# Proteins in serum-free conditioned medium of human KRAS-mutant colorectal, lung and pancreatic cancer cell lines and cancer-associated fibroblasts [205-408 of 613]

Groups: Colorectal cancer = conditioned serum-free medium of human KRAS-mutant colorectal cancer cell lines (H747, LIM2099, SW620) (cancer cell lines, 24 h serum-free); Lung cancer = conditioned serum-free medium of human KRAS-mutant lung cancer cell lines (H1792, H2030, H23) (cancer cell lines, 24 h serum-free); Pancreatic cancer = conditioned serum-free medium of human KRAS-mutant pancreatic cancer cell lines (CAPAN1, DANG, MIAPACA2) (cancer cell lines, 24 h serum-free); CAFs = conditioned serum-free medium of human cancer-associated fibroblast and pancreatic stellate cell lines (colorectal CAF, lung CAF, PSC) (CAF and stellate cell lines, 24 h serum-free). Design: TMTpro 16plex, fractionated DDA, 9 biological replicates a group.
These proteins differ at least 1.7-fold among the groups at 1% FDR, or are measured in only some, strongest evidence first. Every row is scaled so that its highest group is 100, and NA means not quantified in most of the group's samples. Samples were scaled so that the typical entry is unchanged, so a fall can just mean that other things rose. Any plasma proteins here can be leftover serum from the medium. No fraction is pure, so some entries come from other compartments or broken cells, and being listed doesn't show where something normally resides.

symbol	protein id	name	Colorectal cancer	Lung cancer	Pancreatic cancer	CAFs
KRT8	P05787	Keratin, type II cytoskeletal 8	100	36	88	44
HNRNPC	P07910	Heterogeneous nuclear ribonucleoproteins C1/C2	86	87	100	51
ACTC1	P68032	Actin, alpha cardiac muscle 1	41	40	42	100
MCAM	P43121	Cell surface glycoprotein MUC18	58	44	27	100
L1CAM	P32004	Neural cell adhesion molecule L1	100	47	32	45
PTK7	Q13308	Inactive tyrosine-protein kinase 7	58	44	46	100
TMSB4X	P62328	Thymosin beta-4	100	28	30	51
EEF1G	P26641	Elongation factor 1-gamma	65	80	100	52
SH3BGRL3	Q9H299	SH3 domain-binding glutamic acid-rich-like protein 3	90	71	46	100
MYDGF	Q969H8	Myeloid-derived growth factor	77	64	45	100
EEF1A2	Q05639	Elongation factor 1-alpha 2	49	95	100	55
BZW1	Q7L1Q6	eIF5-mimic protein 2	50	69	100	57
CRELD2	Q6UXH1	Protein disulfide isomerase CRELD2	77	53	47	100
CCN1	O00622	CCN family member 1	44	100	43	98
CRISPLD2	Q9H0B8	Cysteine-rich secretory protein LCCL domain-containing 2	30	31	100	47
PDLIM7	Q9NR12	PDZ and LIM domain protein 7	45	48	60	100
NPM1	P06748	Nucleophosmin	70	64	100	41
ASDURF	L0R819	ASNSD1 upstream open reading frame protein	100	89	70	48
TXNRD1	Q16881	Thioredoxin reductase 1, cytoplasmic	63	100	48	73
CTSB	P07858	Cathepsin B	90	31	48	100
SORBS3	O60504	Vinexin	60	50	64	100
ZYX	Q15942	Zyxin	55	58	50	100
CSPG4	Q6UVK1	Chondroitin sulfate proteoglycan 4	36	35	28	100
RAN	P62826	GTP-binding nuclear protein Ran	58	78	100	47
SUMO4	Q6EEV6	Small ubiquitin-related modifier 4	100	46	48	43
NEGR1	Q7Z3B1	Neuronal growth regulator 1	35	48	24	100
HMGA1	P17096	High mobility group protein HMG-I/HMG-Y	100	68	36	50
ACTN1	P12814	Alpha-actinin-1	53	81	45	100
BAIAP2	Q9UQB8	BAR/IMD domain-containing adapter protein 2	100	53	67	66
TAGLN2	P37802	Transgelin-2	47	100	51	49
NME1	P15531	Nucleoside diphosphate kinase A	54	100	81	35
SIAE	Q9HAT2	Sialate O-acetylesterase	49	45	100	73
CD63	P08962	CD63 antigen	71	41	32	100
KRT18	P05783	Keratin, type I cytoskeletal 18	83	42	100	52
SRSF5	Q13243	Serine/arginine-rich splicing factor 5	79	74	100	51
STOM	P27105	Stomatin	43	43	41	100
GCHFR	P30047	GTP cyclohydrolase 1 feedback regulatory protein	100	52	30	55
CDH4	P55283	Cadherin-4	60	100	38	91
CWC15	Q9P013	Spliceosome-associated protein CWC15 homolog	100	80	85	51
ANP32A	P39687	Acidic leucine-rich nuclear phosphoprotein 32 family member A	84	100	49	51
MAMDC2	Q7Z304	MAM domain-containing protein 2	36	38	29	100
P4HB	P07237	Protein disulfide-isomerase	91	70	44	100
CDH13	P55290	Cadherin-13	59	44	32	100
EEF1B2	P24534	Elongation factor 1-beta	69	97	100	45
LOXL2	Q9Y4K0	Lysyl oxidase homolog 2	27	46	29	100
VEGFC	P49767	Vascular endothelial growth factor C	27	49	34	100
RPL38	P63173	Large ribosomal subunit protein eL38	82	75	100	36
PDIA3	P30101	Protein disulfide-isomerase A3	87	75	54	100
PLOD2	O00469	Procollagen-lysine,2-oxoglutarate 5-dioxygenase 2	42	81	43	100
CRIP2	P52943	Cysteine-rich protein 2	32	40	70	100
HMGB1	P09429	High mobility group protein B1	84	87	100	49
PPP6R1	Q9UPN7	Serine/threonine-protein phosphatase 6 regulatory subunit 1	51	53	51	100
ANXA1	P04083	Annexin A1	26	34	100	46
SUMF2	Q8NBJ7	Inactive C-alpha-formylglycine-generating enzyme 2	75	56	45	100
GRN	P28799	Progranulin	100	22	26	31
HSP90AB4P	Q58FF6	Putative heat shock protein HSP 90-beta 4	51	56	100	47
PAFAH1B2	P68402	Platelet-activating factor acetylhydrolase IB subunit alpha2	72	89	100	53
HNRNPK	P61978	Heterogeneous nuclear ribonucleoprotein K	89	73	100	56
PSIP1	O75475	PC4 and SFRS1-interacting protein	100	49	85	50
CALR	P27797	Calreticulin	83	49	57	100
HMCN1	Q96RW7	Hemicentin-1	53	100	43	71
ENAM	Q9NRM1	Enamelin	100	26	74	98
ACOT1	Q86TX2	Acyl-coenzyme A thioesterase 1	56	100	47	97
CHORDC1	Q9UHD1	Cysteine and histidine-rich domain-containing protein 1	68	69	100	52
S100A4	P26447	Protein S100-A4	58	25	100	51
IGF2	P01344	Insulin-like growth factor 2	30	51	20	100
PCDH1	Q08174	Protocadherin-1	32	35	100	50
HMGN3	Q15651	High mobility group nucleosome-binding domain-containing protein 3	100	55	52	49
SEMA7A	O75326	Semaphorin-7A	32	51	31	100
ANGPT1	Q15389	Angiopoietin-1	66	62	48	100
NCL	P19338	Nucleolin	99	98	100	52
PAM	P19021	Peptidyl-glycine alpha-amidating monooxygenase	100	63	47	79
NFYA	P23511	Nuclear transcription factor Y subunit alpha	100	56	72	48
GLRX	P35754	Glutaredoxin-1	48	51	38	100
PDGFRL	Q15198	Platelet-derived growth factor receptor-like protein	51	100	51	58
PAWR	Q96IZ0	PRKC apoptosis WT1 regulator protein	63	58	40	100
CLEC3B	P05452	Tetranectin	48	40	41	100
NRG1	Q02297	Pro-neuregulin-1, membrane-bound isoform	43	70	30	100
METRNL	Q641Q3	Meteorin-like protein	67	49	48	100
WDR11	Q9BZH6	WD repeat-containing protein 11	43	100	67	44
GBP1	P32455	Guanylate-binding protein 1	66	75	40	100
HNRNPA0	Q13151	Heterogeneous nuclear ribonucleoprotein A0	100	76	81	55
CRTAP	O75718	Cartilage-associated protein	47	83	44	100
IGFBP3	P17936	Insulin-like growth factor-binding protein 3	31	28	30	100
MISP	Q8IVT2	Mitotic interactor and substrate of PLK1	100	34	30	45
MARCKS	P29966	Myristoylated alanine-rich C-kinase substrate	45	68	38	100
AGA	P20933	N(4)-(beta-N-acetylglucosaminyl)-L-asparaginase	100	47	44	88
THBS1	P07996	Thrombospondin-1	47	85	36	100
FBP1	P09467	Fructose-1,6-bisphosphatase 1	100	35	33	41
SEMA5A	Q13591	Semaphorin-5A	100	30	30	80
INPPL1	O15357	Phosphatidylinositol 3,4,5-trisphosphate 5-phosphatase 2	47	68	54	100
ENSEMBL:ENSBTAP00000014147	ENSEMBL:ENSBTAP00000014147	(Bos taurus) 12 kDa protein	83	66	42	100
CLU	P10909	Clusterin	47	100	34	57
NUDT21	O43809	Cleavage and polyadenylation specificity factor subunit 5	81	78	100	54
CSRP1	P21291	Cysteine and glycine-rich protein 1	54	74	45	100
CPA4	Q9UI42	Carboxypeptidase A4	44	100	30	64
FAM114A1	Q8IWE2	Protein NOXP20	50	65	57	100
PRTFDC1	Q9NRG1	Phosphoribosyltransferase domain-containing protein 1	71	100	47	60
HMGN1	P05114	Non-histone chromosomal protein HMG-14	100	36	36	31
F13A1	P00488	Coagulation factor XIII A chain	69	62	44	100
HNRNPDL	O14979	Heterogeneous nuclear ribonucleoprotein D-like	100	63	84	55
LAMP2	P13473	Lysosome-associated membrane glycoprotein 2	100	35	44	49
SEC22B	O75396	Vesicle-trafficking protein SEC22b	54	79	53	100
PARD3	Q8TEW0	Partitioning defective 3 homolog	50	58	50	100
NASP	P49321	Nuclear autoantigenic sperm protein	100	77	75	53
CPPED1	Q9BRF8	Serine/threonine-protein phosphatase CPPED1	100	49	49	84
H6PD	O95479	GDH/6PGL endoplasmic bifunctional protein	62	48	58	100
ISYNA1	Q9NPH2	Inositol-3-phosphate synthase 1	38	100	61	45
LMO7	Q8WWI1	LIM domain only protein 7	96	47	67	100
TNFRSF19	Q9NS68	Tumor necrosis factor receptor superfamily member 19	87	48	37	100
LIPA	P38571	Lysosomal acid lipase/cholesteryl ester hydrolase	46	49	100	59
MINK1	Q8N4C8	Misshapen-like kinase 1	68	55	45	100
ZFAND6	Q6FIF0	AN1-type zinc finger protein 6	100	88	50	96
CALB2	P22676	Calretinin	27	55	100	39
RCN2	Q14257	Reticulocalbin-2	93	62	51	100
PHGDH	O43175	D-3-phosphoglycerate dehydrogenase	70	56	97	100
CLEC11A	Q9Y240	C-type lectin domain family 11 member A	100	44	33	89
ATG7	O95352	Ubiquitin-like modifier-activating enzyme ATG7	53	73	46	100
IMMT	Q16891	MICOS complex subunit MIC60	53	100	75	68
ERAP2	Q6P179	Endoplasmic reticulum aminopeptidase 2	100	38	35	63
AIP	O00170	AH receptor-interacting protein	65	100	56	56
PFN1	P07737	Profilin-1	52	100	69	59
HSPA5	P11021	Endoplasmic reticulum chaperone BiP	66	65	56	100
NUDT5	Q9UKK9	ADP-sugar pyrophosphatase	78	100	67	54
CTHRC1	Q96CG8	Collagen triple helix repeat-containing protein 1	40	43	31	100
PTMS	P20962	Parathymosin	100	75	29	48
SARS2	Q9NP81	Serine--tRNA ligase, mitochondrial	44	45	36	100
S100A13	Q99584	Protein S100-A13	100	31	96	81
EIF5B	O60841	Eukaryotic translation initiation factor 5B	61	100	85	56
ENSEMBL:ENSBTAP00000038329	ENSEMBL:ENSBTAP00000038329	(Bos taurus) 9 kDa protein	100	47	31	82
MCM6	Q14566	DNA replication licensing factor MCM6	76	62	100	55
IGFBP4	P22692	Insulin-like growth factor-binding protein 4	41	31	27	100
DCBLD2	Q96PD2	Discoidin, CUB and LCCL domain-containing protein 2	100	49	42	62
MICA	Q29983	MHC class I polypeptide-related sequence A	64	100	40	63
SARG	Q9BW04	Specifically androgen-regulated gene protein	100	39	77	67
CFAP298	P57076	Cilia- and flagella-associated protein 298	40	79	100	52
RNASE4	P34096	Ribonuclease 4	48	69	45	100
EFNB1	P98172	Ephrin-B1	49	35	100	40
APRT	P07741	Adenine phosphoribosyltransferase	53	59	100	50
FBLIM1	Q8WUP2	Filamin-binding LIM protein 1	52	48	58	100
CLIC4	Q9Y696	Chloride intracellular channel protein 4	52	54	55	100
CD59	P13987	CD59 glycoprotein	66	54	38	100
SYNGR2	O43760	Synaptogyrin-2	100	60	60	55
DBN1	Q16643	Drebrin	54	51	69	100
SNRNP40	Q96DI7	U5 small nuclear ribonucleoprotein 40 kDa protein	68	76	100	51
PEA15	Q15121	Astrocytic phosphoprotein PEA-15	62	65	50	100
LMNB1	P20700	Lamin-B1	100	73	72	55
LSM5	Q9Y4Y9	U6 snRNA-associated Sm-like protein LSm5	100	95	87	52
IGFBPL1	Q8WX77	Insulin-like growth factor-binding protein-like 1	66	100	52	60
JPT2	Q9H910	Jupiter microtubule associated homolog 2	100	62	50	53
SRP9	P49458	Signal recognition particle 9 kDa protein	100	79	82	51
SULF2	Q8IWU5	Extracellular sulfatase Sulf-2	58	37	75	100
S100P	P25815	Protein S100-P	65	36	100	51
TUBA4A	P68366	Tubulin alpha-4A chain	75	68	100	50
ZNF185	O15231	Zinc finger protein 185	100	33	32	48
CTNNBIP1	Q9NSA3	Beta-catenin-interacting protein 1	100	51	51	80
FLYWCH2	Q96CP2	FLYWCH family member 2	62	65	52	100
LTBP4	Q8N2S1	Latent-transforming growth factor beta-binding protein 4	61	51	43	100
SSU72	Q9NP77	RNA polymerase II subunit A C-terminal domain phosphatase SSU72	88	94	100	54
TJP2	Q9UDY2	Tight junction protein 2	100	39	78	74
NOLC1	Q14978	Nucleolar and coiled-body phosphoprotein 1	56	100	68	53
PARVA	Q9NVD7	Alpha-parvin	62	54	62	100
GPX3	P22352	Glutathione peroxidase 3	57	53	44	100
MPG	P29372	DNA-3-methyladenine glycosylase	88	75	55	100
PPP1R2	P41236	Protein phosphatase inhibitor 2	100	52	68	69
TMEM165	Q9HC07	Putative divalent cation/proton antiporter TMEM165	75	65	50	100
NAP1L1	P55209	Nucleosome assembly protein 1-like 1	70	100	82	54
MAN1A1	P33908	Mannosyl-oligosaccharide 1,2-alpha-mannosidase IA	68	46	40	100
ECM1	Q16610	Extracellular matrix protein 1	48	51	65	100
DCBLD1	Q8N8Z6	Discoidin, CUB and LCCL domain-containing protein 1	57	61	44	100
YIPF3	Q9GZM5	Protein YIPF3	100	96	45	91
OSMR	Q99650	Oncostatin-M-specific receptor subunit beta	40	92	100	81
FAS	P25445	Tumor necrosis factor receptor superfamily member 6	89	45	57	100
DNASE2	O00115	Deoxyribonuclease-2-alpha	100	44	50	54
MGMT	P16455	Methylated-DNA--protein-cysteine methyltransferase	48	75	100	48
INHBA	P08476	Inhibin beta A chain	44	38	35	100
NNMT	P40261	Nicotinamide N-methyltransferase	62	95	42	100
VAT1	Q99536	Synaptic vesicle membrane protein VAT-1 homolog	50	72	87	100
CTSD	P07339	Cathepsin D	100	45	80	47
MAP1LC3B	Q9GZQ8	Microtubule-associated protein 1 light chain 3 beta	62	91	43	100
SPP1	P10451	Osteopontin	69	100	35	77
SLC2A1	P11166	Solute carrier family 2, facilitated glucose transporter member 1	100	47	40	51
SERPINB1	P30740	Leukocyte elastase inhibitor	100	49	90	70
MYO1C	O00159	Unconventional myosin-Ic	58	66	57	100
LIMD1	Q9UGP4	LIM domain-containing protein 1	62	60	56	100
GGH	Q92820	Gamma-glutamyl hydrolase	100	84	56	61
NEFM	P07197	Neurofilament medium polypeptide	56	53	41	100
FTH1	P02794	Ferritin heavy chain	86	100	54	57
NPTX2	P47972	Neuronal pentraxin-2	58	100	47	85
GSR	P00390	Glutathione reductase, mitochondrial	83	100	47	60
SPOCK1	Q08629	Testican-1	37	63	31	100
HMGN4	O00479	High mobility group nucleosome-binding domain-containing protein 4	100	74	32	52
ZNF428	Q96B54	Zinc finger protein 428	82	76	52	100
TPM3	P06753	Tropomyosin alpha-3 chain	67	100	36	63
EPCAM	P16422	Epithelial cell adhesion molecule	100	39	74	52
APLP2	Q06481	Amyloid beta precursor like protein 2	60	57	100	53
SEMA3C	Q99985	Semaphorin-3C	42	100	35	58
YAP1	P46937	Transcriptional coactivator YAP1	100	73	56	77
UBE2L5	A0A1B0GUS4	Ubiquitin-conjugating enzyme E2 L5	55	62	100	52
ACYP1	P07311	Acylphosphatase-1	66	100	58	55
H1-4	P10412	Histone H1.4	84	100	48	65
OS9	Q13438	Protein OS-9	47	93	46	100
HDGF	P51858	Hepatoma-derived growth factor	98	100	61	54
TBC1D10B	Q4KMP7	TBC1 domain family member 10B	67	48	52	100